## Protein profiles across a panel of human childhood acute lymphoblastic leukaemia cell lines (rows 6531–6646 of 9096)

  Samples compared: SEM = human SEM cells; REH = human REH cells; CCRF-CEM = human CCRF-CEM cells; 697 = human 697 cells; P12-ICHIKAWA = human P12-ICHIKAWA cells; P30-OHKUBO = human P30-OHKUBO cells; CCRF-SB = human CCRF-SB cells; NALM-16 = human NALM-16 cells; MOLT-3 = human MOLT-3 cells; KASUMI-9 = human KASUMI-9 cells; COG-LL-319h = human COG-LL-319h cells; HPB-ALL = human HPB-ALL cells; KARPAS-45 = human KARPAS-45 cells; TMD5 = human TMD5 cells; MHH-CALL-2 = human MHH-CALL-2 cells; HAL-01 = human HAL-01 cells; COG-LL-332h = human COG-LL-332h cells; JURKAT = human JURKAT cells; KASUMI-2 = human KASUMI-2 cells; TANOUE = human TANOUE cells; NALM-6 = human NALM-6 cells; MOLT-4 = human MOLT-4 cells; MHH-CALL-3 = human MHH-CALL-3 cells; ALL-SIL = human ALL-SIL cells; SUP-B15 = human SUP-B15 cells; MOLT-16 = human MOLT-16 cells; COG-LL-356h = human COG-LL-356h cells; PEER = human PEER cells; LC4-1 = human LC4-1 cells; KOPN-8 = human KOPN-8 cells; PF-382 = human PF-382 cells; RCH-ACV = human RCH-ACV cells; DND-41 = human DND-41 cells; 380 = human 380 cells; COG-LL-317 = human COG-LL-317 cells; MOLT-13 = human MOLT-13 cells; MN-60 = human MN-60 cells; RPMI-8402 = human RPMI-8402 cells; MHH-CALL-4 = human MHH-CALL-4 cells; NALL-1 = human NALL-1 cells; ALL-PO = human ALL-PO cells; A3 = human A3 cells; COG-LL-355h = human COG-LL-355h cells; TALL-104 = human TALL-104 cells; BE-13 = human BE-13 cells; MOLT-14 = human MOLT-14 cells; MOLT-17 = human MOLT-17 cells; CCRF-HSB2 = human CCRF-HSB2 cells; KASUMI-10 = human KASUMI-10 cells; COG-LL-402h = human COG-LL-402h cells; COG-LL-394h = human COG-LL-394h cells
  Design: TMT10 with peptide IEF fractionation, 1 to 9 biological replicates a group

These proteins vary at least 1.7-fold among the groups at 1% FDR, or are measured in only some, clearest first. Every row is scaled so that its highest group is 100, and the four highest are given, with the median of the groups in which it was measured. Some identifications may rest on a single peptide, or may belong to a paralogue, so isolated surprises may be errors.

CCNA2 [P20248]: HPB-ALL (100), RPMI-8402 (90), MOLT-17 (87), PF-382 (84), median of 51 (66); YWHAQ [P27348]: MOLT-14 (100), RCH-ACV (100), COG-LL-319h (99), COG-LL-394h (98), median of 51 (84); LYRM2 [Q9NU23]: JURKAT (100), CCRF-HSB2 (96), NALM-6 (95), ALL-PO (92), median of 51 (71); VARS1 [P26640]: KARPAS-45 (100), TANOUE (99), ALL-PO (99), PEER (85), median of 51 (70); RPAP1 [Q9BWH6]: KARPAS-45 (100), ALL-PO (98), MHH-CALL-2 (98), HPB-ALL (95), median of 51 (76); KANSL1 [ENSP00000497628.1]: MOLT-4 (100), JURKAT (97), DND-41 (93), PF-382 (91), median of 51 (75); CAMK2N1 [Q7Z7J9]: REH (100), 697 (37), NALM-16 (23), CCRF-CEM (22), median of 8 (19); UNC119B [A6NIH7]: COG-LL-394h (100), COG-LL-319h (96), MHH-CALL-3 (85), KASUMI-9 (84), median of 51 (66); TAF1C [Q15572]: MOLT-16 (100), JURKAT (99), MOLT-14 (98), A3 (97), median of 51 (68); PSME3IP1 [Q9GZU8]: HPB-ALL (100), KARPAS-45 (68), P12-ICHIKAWA (66), MOLT-3 (64), median of 51 (56); UTP3 [Q9NQZ2]: TANOUE (100), 697 (96), MN-60 (95), NALM-6 (93), median of 51 (73); GTF2F1 [P35269]: TANOUE (100), NALM-6 (91), ALL-PO (90), KARPAS-45 (86), median of 51 (74); TBC1D9B [Q66K14]: NALL-1 (100), TALL-104 (93), CCRF-HSB2 (92), COG-LL-402h (78), median of 51 (64); DRG1 [Q9Y295]: TANOUE (100), NALL-1 (95), SEM (90), MN-60 (89), median of 51 (72); DDX20 [Q9UHI6]: 697 (100), TANOUE (97), MN-60 (97), NALM-6 (95), median of 51 (82); LMBRD2 [Q68DH5]: COG-LL-394h (100), COG-LL-355h (94), TALL-104 (82), TMD5 (79), median of 51 (61); TATDN2 [Q93075]: MN-60 (100), COG-LL-319h (96), KASUMI-9 (95), COG-LL-402h (94), median of 51 (76); CTC1 [Q2NKJ3]: PEER (100), TALL-104 (92), MOLT-13 (92), COG-LL-356h (87), median of 51 (68); SLC25A16 [P16260]: TALL-104 (100), COG-LL-394h (70), CCRF-SB (68), CCRF-CEM (67), median of 51 (51); OSBPL2 [Q9H1P3]: TALL-104 (100), COG-LL-394h (96), HPB-ALL (93), CCRF-HSB2 (86), median of 51 (67).
ZNF24 [P17028]: MHH-CALL-2 (100), COG-LL-394h (85), KASUMI-9 (79), LC4-1 (76), median of 51 (63); TECR [Q9NZ01]: COG-LL-394h (100), NALL-1 (99), TANOUE (98), PEER (94), median of 51 (73); CARD19 [Q96LW7]: COG-LL-394h (100), TALL-104 (86), KASUMI-10 (80), TMD5 (79), median of 51 (48); SDK2 [ENSP00000407098.1]: MHH-CALL-2 (100), COG-LL-319h (34), TMD5 (23), HAL-01 (22), median of 8 (15); ZNF496 [Q96IT1]: P12-ICHIKAWA (100), 697 (96), HPB-ALL (75), MOLT-4 (71), median of 38 (53); CRIPT [Q9P021]: MOLT-4 (100), NALL-1 (89), P30-OHKUBO (86), SEM (86), median of 51 (63); LONRF3 [ENSP00000408894.2]: RCH-ACV (100), 697 (72), NALM-16 (52), MOLT-16 (33), median of 16 (20); KIF18A [Q8NI77]: RPMI-8402 (100), HPB-ALL (88), 697 (83), KARPAS-45 (80), median of 51 (64); DDX54 [Q8TDD1]: ALL-PO (100), TANOUE (88), MN-60 (87), NALM-6 (85), median of 51 (69); TRAV19 [A0A0A6YYK7]: HPB-ALL (100), TMD5 (13), CCRF-SB (11), RPMI-8402 (11), median of 12 (10); PNISR [Q8TF01]: HPB-ALL (100), REH (91), NALL-1 (89), COG-LL-332h (85), median of 51 (73); SNTB2 [Q13425]: HAL-01 (100), TALL-104 (99), RCH-ACV (91), CCRF-CEM (89), median of 51 (71); GMPS [P49915]: NALL-1 (100), TANOUE (99), RPMI-8402 (97), HPB-ALL (94), median of 51 (79); NDUFV2 [P19404]: MHH-CALL-4 (100), CCRF-HSB2 (99), CCRF-SB (95), COG-LL-402h (94), median of 51 (75); MCM5 [P33992]: COG-LL-394h (100), ALL-SIL (96), KARPAS-45 (94), MOLT-3 (88), median of 51 (72); NUDT3 [O95989]: SUP-B15 (100), KASUMI-9 (96), MHH-CALL-4 (96), COG-LL-355h (96), median of 51 (72); C9orf40 [Q8IXQ3]: MHH-CALL-3 (100), KOPN-8 (88), MHH-CALL-2 (81), KARPAS-45 (77), median of 51 (55); DR1 [Q01658]: ALL-SIL (100), ALL-PO (94), DND-41 (91), HPB-ALL (89), median of 51 (71); NAT9 [Q9BTE0]: A3 (100), ALL-PO (90), JURKAT (82), COG-LL-355h (79), median of 51 (52); ARF4 [P18085]: SEM (100), CCRF-SB (98), CCRF-CEM (96), TALL-104 (95), median of 51 (79).
BCAS4 [ENSP00000360669.2]: KASUMI-10 (100), KOPN-8 (88), MN-60 (77), TANOUE (67), median of 51 (45); USP31 [Q70CQ4]: COG-LL-394h (100), CCRF-HSB2 (93), RPMI-8402 (88), LC4-1 (81), median of 48 (57); ERAL1 [O75616]: 697 (100), TANOUE (94), MN-60 (92), SEM (86), median of 51 (64); DMTF1 [Q9Y222]: MOLT-3 (100), JURKAT (86), MOLT-4 (85), COG-LL-332h (83), median of 51 (61); PRKRA [O75569]: NALL-1 (100), BE-13 (95), NALM-16 (81), COG-LL-319h (80), median of 51 (63); MRPL9 [Q9BYD2]: MN-60 (100), KASUMI-10 (99), TANOUE (89), ALL-PO (86), median of 51 (68); HSD17B4 [P51659]: P30-OHKUBO (100), 697 (98), NALL-1 (95), HAL-01 (87), median of 50 (57); METTL13 [Q8N6R0]: TANOUE (100), MN-60 (99), 697 (91), MOLT-13 (85), median of 51 (67); ZGPAT [Q8N5A5]: RPMI-8402 (100), CCRF-CEM (95), MOLT-4 (91), A3 (89), median of 51 (67); MAFF [Q9ULX9]: TMD5 (100), KOPN-8 (79), MHH-CALL-2 (74), TALL-104 (66), median of 51 (40); TTC24 [A2A3L6]: COG-LL-402h (100), ALL-PO (88), COG-LL-355h (87), P30-OHKUBO (86), median of 38 (44); KLF10 [Q13118]: P12-ICHIKAWA (100), A3 (57), TALL-104 (53), PEER (52), median of 42 (24); YBX1 [P67809]: TANOUE (100), A3 (96), JURKAT (95), MOLT-16 (94), median of 51 (69); SPIN2B [Q9BPZ2]: RPMI-8402 (100), KASUMI-10 (97), 380 (93), REH (90), median of 51 (64); SSNA1 [ENSP00000479123.1]: CCRF-HSB2 (100), A3 (93), PF-382 (79), RPMI-8402 (77), median of 50 (40); DPY19L4 [Q7Z388]: COG-LL-394h (100), SUP-B15 (92), ALL-PO (86), MOLT-3 (86), median of 51 (66); ZFTA [C9JLR9]: REH (100), COG-LL-402h (96), JURKAT (94), RCH-ACV (79), median of 51 (60); SEPTIN8 [ENSP00000367973.1]: P12-ICHIKAWA (100), CCRF-SB (83), TANOUE (78), DND-41 (74), median of 48 (43); NCAPG [Q9BPX3]: MOLT-17 (100), HPB-ALL (95), KOPN-8 (93), SEM (93), median of 51 (75); RECQL4 [O94761]: TANOUE (100), SUP-B15 (94), MOLT-16 (90), RCH-ACV (86), median of 51 (65).
PRRC2B [ENSP00000349856.4]: TANOUE (100), SEM (82), 697 (78), KOPN-8 (76), median of 51 (56); FAM210B [Q96KR6]: KARPAS-45 (100), RPMI-8402 (85), HAL-01 (84), TMD5 (81), median of 49 (28); MTMR6 [Q9Y217]: HPB-ALL (100), TALL-104 (93), ALL-PO (90), MOLT-17 (88), median of 51 (72); RO60 [P10155]: MN-60 (100), ALL-SIL (77), COG-LL-402h (74), TALL-104 (74), median of 51 (58); CHCHD4 [Q8N4Q1]: A3 (100), MN-60 (80), JURKAT (78), RPMI-8402 (77), median of 51 (55); KIZ [Q2M2Z5]: KARPAS-45 (100), CCRF-CEM (93), HPB-ALL (91), PF-382 (86), median of 51 (67); TIPIN [Q9BVW5]: A3 (100), JURKAT (98), MOLT-4 (97), KOPN-8 (96), median of 51 (69); TRUB2 [O95900]: SEM (100), 697 (95), MN-60 (75), CCRF-SB (73), median of 51 (51); PQBP1 [O60828]: TANOUE (100), HPB-ALL (77), NALM-16 (69), JURKAT (65), median of 51 (56); ERLIN1 [O75477]: PEER (100), NALL-1 (86), COG-LL-319h (86), LC4-1 (85), median of 51 (64); DEFA3 [P59666]: COG-LL-355h (100), COG-LL-317 (71), TALL-104 (37), KARPAS-45 (31), median of 15 (20); BRMS1L [Q5PSV4]: COG-LL-355h (100), NALM-16 (94), COG-LL-394h (86), ALL-SIL (80), median of 51 (53); MRPS18B [Q9Y676]: 697 (100), TANOUE (93), KASUMI-10 (91), CCRF-SB (88), median of 51 (71); MYDGF [Q969H8]: TALL-104 (100), ALL-PO (93), TANOUE (87), BE-13 (76), median of 51 (55); PHACTR4 [Q8IZ21]: MOLT-16 (100), HPB-ALL (97), BE-13 (89), COG-LL-355h (86), median of 51 (73); SARS1 [ENSP00000358939.4]: MN-60 (100), HPB-ALL (94), TANOUE (92), TALL-104 (92), median of 51 (68); EXT1 [Q16394]: CCRF-SB (100), SUP-B15 (100), MOLT-4 (91), JURKAT (89), median of 49 (50); OGFOD2 [Q6N063]: KARPAS-45 (100), A3 (89), KASUMI-10 (85), DND-41 (81), median of 51 (59); ACAT2 [Q9BWD1]: MOLT-4 (100), P30-OHKUBO (95), CCRF-SB (89), BE-13 (88), median of 51 (64); DDX43 [Q9NXZ2]: MN-60 (100), MHH-CALL-4 (86), CCRF-SB (47), COG-LL-332h (17), median of 23 (10).
PPIH [O43447]: RPMI-8402 (100), TANOUE (92), P12-ICHIKAWA (88), MOLT-13 (88), median of 51 (73); HLA-DMB [P28068]: COG-LL-355h (100), TMD5 (40), 380 (37), COG-LL-319h (19), median of 19 (11); MCM2 [P49736]: ALL-SIL (100), COG-LL-394h (99), KARPAS-45 (98), MOLT-3 (92), median of 51 (74); ATP7B [P35670]: NALM-16 (100), ALL-SIL (93), JURKAT (75), NALM-6 (52), median of 21 (26); TRAM1 [ENSP00000428052.1]: SUP-B15 (100), ALL-SIL (73), 380 (70), RCH-ACV (66), median of 51 (48); ITGB3BP [Q13352]: HPB-ALL (100), KARPAS-45 (77), RPMI-8402 (76), CCRF-CEM (76), median of 51 (60); ELF2 [Q15723]: MHH-CALL-3 (100), ALL-SIL (94), 380 (86), REH (83), median of 51 (58); PORCN [Q9H237]: TALL-104 (100), KASUMI-10 (86), CCRF-SB (68), NALM-16 (64), median of 51 (37); BRIP1 [Q9BX63]: MOLT-14 (100), MOLT-3 (91), ALL-SIL (89), RPMI-8402 (87), median of 51 (62); MIB2 [Q96AX9]: KASUMI-10 (100), COG-LL-394h (92), COG-LL-355h (91), KARPAS-45 (87), median of 51 (68); SDCCAG8 [Q86SQ7]: COG-LL-402h (100), SUP-B15 (81), NALL-1 (76), MHH-CALL-3 (76), median of 51 (55); PAX9 [P55771]: MOLT-16 (100), JURKAT (76), MOLT-4 (62), SEM (61), median of 42 (22); FMC1 [Q96HJ9]: KASUMI-10 (100), 380 (81), TANOUE (79), NALM-6 (76), median of 51 (57); FDX1 [P10109]: KARPAS-45 (100), TANOUE (96), 697 (93), KASUMI-9 (93), median of 51 (73); ZFHX2 [Q9C0A1]: NALM-16 (100), COG-LL-356h (75), MOLT-13 (69), COG-LL-332h (64), median of 45 (35); PRRC1 [Q96M27]: MOLT-13 (100), TALL-104 (98), MN-60 (97), MOLT-14 (97), median of 51 (76); MRPL57 [Q9BQC6]: MN-60 (100), NALM-16 (84), TANOUE (81), CCRF-SB (80), median of 51 (62); CCDC43 [Q96MW1]: KARPAS-45 (100), COG-LL-402h (94), NALM-6 (94), PEER (91), median of 51 (77); NDUFB5 [O43674]: MHH-CALL-4 (100), MOLT-13 (95), P12-ICHIKAWA (92), COG-LL-355h (91), median of 51 (77); GADD45GIP1 [Q8TAE8]: MN-60 (100), TANOUE (87), MHH-CALL-4 (84), COG-LL-356h (84), median of 51 (66).
FBXL12 [Q9NXK8]: KARPAS-45 (100), P12-ICHIKAWA (85), COG-LL-317 (84), PEER (82), median of 51 (53); MRPL50 [Q8N5N7]: MN-60 (100), TANOUE (91), COG-LL-356h (88), CCRF-SB (87), median of 51 (70); NFKBIB [ENSP00000375929.4]: TALL-104 (100), PEER (92), KARPAS-45 (92), ALL-PO (86), median of 51 (64); TATDN1 [Q6P1N9]: TANOUE (100), ALL-PO (91), MOLT-14 (86), NALL-1 (84), median of 51 (66); KLC1 [Q07866]: CCRF-CEM (100), CCRF-HSB2 (97), HPB-ALL (96), JURKAT (94), median of 51 (61); ADARB1 [P78563]: LC4-1 (100), COG-LL-319h (95), KARPAS-45 (84), KASUMI-9 (64), median of 47 (39); CENPK [Q9BS16]: DND-41 (100), MOLT-3 (85), SEM (80), MOLT-4 (79), median of 51 (63); MYL6B [P14649]: MOLT-14 (100), COG-LL-355h (93), DND-41 (90), COG-LL-394h (89), median of 51 (67); SLC35A1 [P78382]: NALM-6 (100), 380 (88), COG-LL-355h (84), TALL-104 (75), median of 51 (54); SYS1 [ENSP00000403071.1]: CCRF-CEM (100), MOLT-4 (96), KASUMI-10 (93), A3 (88), median of 51 (67); ZNF207 [O43670]: COG-LL-394h (100), NALL-1 (91), KASUMI-9 (88), TMD5 (87), median of 49 (61); ATR [Q13535]: RPMI-8402 (100), CCRF-SB (99), COG-LL-356h (97), MOLT-16 (90), median of 51 (77); NDOR1 [Q9UHB4]: TALL-104 (100), KARPAS-45 (93), KASUMI-10 (92), MOLT-17 (89), median of 51 (63); RAB2A [P61019]: COG-LL-355h (100), SUP-B15 (99), ALL-SIL (94), KASUMI-9 (89), median of 51 (74); MFN2 [O95140]: KASUMI-10 (100), SEM (98), ALL-PO (93), MHH-CALL-3 (92), median of 51 (69); KIF4A [O95239]: HPB-ALL (100), KARPAS-45 (92), REH (89), 697 (88), median of 51 (71).